Title: Proteome of cultured mouse cells after one hour of corticosterone or vehicle at two times in a circadian time course

Cultured mouse cells were exposed for one hour to corticosterone, the main glucocorticoid hormone of rodents, or to DMSO vehicle. Exposure began either 31 or 43 hours into a time course, twelve hours apart. Corticosterone acts through the glucocorticoid receptor, usually described as a hormone-activated transcription factor, and glucocorticoids are a key cue that resets and synchronises cellular circadian clocks. The study finds that much of the receptor's effect on gene expression is post-transcriptional. Rapid Per1 induction comes from increased RNA processing rather than new transcription, and the receptor's nuclear translocation is not required for clock synchronisation.

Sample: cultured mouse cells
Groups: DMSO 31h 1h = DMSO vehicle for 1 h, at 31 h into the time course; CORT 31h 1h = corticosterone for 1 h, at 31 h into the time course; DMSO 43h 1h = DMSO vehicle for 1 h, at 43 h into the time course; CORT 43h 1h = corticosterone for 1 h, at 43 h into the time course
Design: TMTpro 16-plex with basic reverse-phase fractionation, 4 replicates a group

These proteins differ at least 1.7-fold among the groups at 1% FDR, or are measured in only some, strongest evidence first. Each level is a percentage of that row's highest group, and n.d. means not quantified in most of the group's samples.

Serine/threonine-protein kinase PLK1 (Plk1) | DMSO 31h 1h = 95, CORT 31h 1h = 100, DMSO 43h 1h = 26, CORT 43h 1h = 27
Kinesin-like protein KIF20A (Kif20a) | DMSO 31h 1h = 100, CORT 31h 1h = 93, DMSO 43h 1h = 25, CORT 43h 1h = 24
G2/mitotic-specific cyclin-B1 (Ccnb1) | DMSO 31h 1h = 100, CORT 31h 1h = 97, DMSO 43h 1h = 31, CORT 43h 1h = 27
DNA topoisomerase 2-alpha (Top2a) | DMSO 31h 1h = 96, CORT 31h 1h = 100, DMSO 43h 1h = 30, CORT 43h 1h = 30
Anillin (Anln) | DMSO 31h 1h = 100, CORT 31h 1h = 92, DMSO 43h 1h = 36, CORT 43h 1h = 30
E3 ubiquitin-protein ligase UHRF1 (Uhrf1) | DMSO 31h 1h = 100, CORT 31h 1h = 88, DMSO 43h 1h = 29, CORT 43h 1h = 29
Bifunctional methylenetetrahydrofolate dehydrogenase/cyclohydrolase, mitochondrial (Mthfd2) | DMSO 31h 1h = 97, CORT 31h 1h = 100, DMSO 43h 1h = 40, CORT 43h 1h = 39
Targeting protein for Xklp2 (Tpx2) | DMSO 31h 1h = 100, CORT 31h 1h = 81, DMSO 43h 1h = 27, CORT 43h 1h = 26
Angiotensin-converting enzyme 2 (Ace2) | DMSO 31h 1h = 42, CORT 31h 1h = 41, DMSO 43h 1h = 93, CORT 43h 1h = 100
Prostaglandin G/H synthase 2 (Ptgs2) | DMSO 31h 1h = 100, CORT 31h 1h = 100, DMSO 43h 1h = 47, CORT 43h 1h = 44
Flavin-containing monooxygenase 3 (Fmo3) | DMSO 31h 1h = 45, CORT 31h 1h = 45, DMSO 43h 1h = 92, CORT 43h 1h = 100
Importin subunit alpha-1 (Kpna2) | DMSO 31h 1h = 100, CORT 31h 1h = 100, DMSO 43h 1h = 53, CORT 43h 1h = 51
Chromosome-associated kinesin KIF4 (Kif4) | DMSO 31h 1h = 100, CORT 31h 1h = 96, DMSO 43h 1h = 43, CORT 43h 1h = 42
Condensin complex subunit 1 (Ncapd2) | DMSO 31h 1h = 94, CORT 31h 1h = 100, DMSO 43h 1h = 50, CORT 43h 1h = 48
Cytoskeleton-associated protein 2 (Ckap2) | DMSO 31h 1h = 100, CORT 31h 1h = 100, DMSO 43h 1h = 58, CORT 43h 1h = 53
Sodium-coupled neutral amino acid symporter 1 (Slc38a1) | DMSO 31h 1h = 100, CORT 31h 1h = 91, DMSO 43h 1h = 47, CORT 43h 1h = 49
Interferon-activable protein 203 (Ifi203) | DMSO 31h 1h = 57, CORT 31h 1h = 49, DMSO 43h 1h = 100, CORT 43h 1h = 93
Proliferation marker protein Ki-67 (Mki67) | DMSO 31h 1h = 100, CORT 31h 1h = 100, DMSO 43h 1h = 49, CORT 43h 1h = 49
Pro-cathepsin H (Ctsh) | DMSO 31h 1h = 59, CORT 31h 1h = 57, DMSO 43h 1h = 100, CORT 43h 1h = 99
Kinesin-like protein KIFC1 (Kifc1) | DMSO 31h 1h = 100, CORT 31h 1h = 98, DMSO 43h 1h = 53, CORT 43h 1h = 51
DNA primase large subunit (Prim2) | DMSO 31h 1h = 100, CORT 31h 1h = 99, DMSO 43h 1h = 58, CORT 43h 1h = 52
Lymphokine-activated killer T-cell-originated protein kinase (Pbk) | DMSO 31h 1h = 95, CORT 31h 1h = 100, DMSO 43h 1h = 51, CORT 43h 1h = 45
Carbonic anhydrase 9 (Ca9) | DMSO 31h 1h = 55, CORT 31h 1h = 51, DMSO 43h 1h = 100, CORT 43h 1h = 98
Cyclin-dependent kinase 1 (Cdk1) | DMSO 31h 1h = 99, CORT 31h 1h = 100, DMSO 43h 1h = 56, CORT 43h 1h = 55
High affinity cationic amino acid transporter 1 (Slc7a1) | DMSO 31h 1h = 100, CORT 31h 1h = 96, DMSO 43h 1h = 52, CORT 43h 1h = 56
Transgelin (Tagln) | DMSO 31h 1h = 84, CORT 31h 1h = 100, DMSO 43h 1h = 39, CORT 43h 1h = 39
CD44 antigen (Cd44) | DMSO 31h 1h = 100, CORT 31h 1h = 93, DMSO 43h 1h = 52, CORT 43h 1h = 53
Collagen alpha-1(I) chain (Col1a1) | DMSO 31h 1h = 95, CORT 31h 1h = 100, DMSO 43h 1h = 56, CORT 43h 1h = 56
Histone acetyltransferase type B catalytic subunit (Hat1) | DMSO 31h 1h = 100, CORT 31h 1h = 92, DMSO 43h 1h = 57, CORT 43h 1h = 57
Carbonic anhydrase 12 (Ca12) | DMSO 31h 1h = 56, CORT 31h 1h = 54, DMSO 43h 1h = 86, CORT 43h 1h = 100
Metalloproteinase inhibitor 1 (Timp1) | DMSO 31h 1h = 100, CORT 31h 1h = 97, DMSO 43h 1h = 56, CORT 43h 1h = 53
Dimethylaniline monooxygenase [N-oxide-forming] 4 (Fmo4) | DMSO 31h 1h = 58, CORT 31h 1h = 56, DMSO 43h 1h = 93, CORT 43h 1h = 100
Versican core protein (Vcan) | DMSO 31h 1h = 100, CORT 31h 1h = 94, DMSO 43h 1h = 54, CORT 43h 1h = 56
Plasminogen activator inhibitor 2, macrophage (Serpinb2) | DMSO 31h 1h = 82, CORT 31h 1h = 100, DMSO 43h 1h = 54, CORT 43h 1h = 61
Protein shisa-2 homolog (Shisa2) | DMSO 31h 1h = 67, CORT 31h 1h = 57, DMSO 43h 1h = 89, CORT 43h 1h = 100

The largest differences separate the two time points, not hormone from vehicle. Mitotic and DNA-replication proteins such as Plk1, Ccnb1, Top2a and Kif20a are roughly three- to four-fold higher at 31 h, and Mki67 about two-fold. Carbonic anhydrases 9 and 12 are higher at 43 h. This is consistent with cells slowing division and becoming denser with longer culture. Within a single hour, corticosterone has little visible effect on protein levels.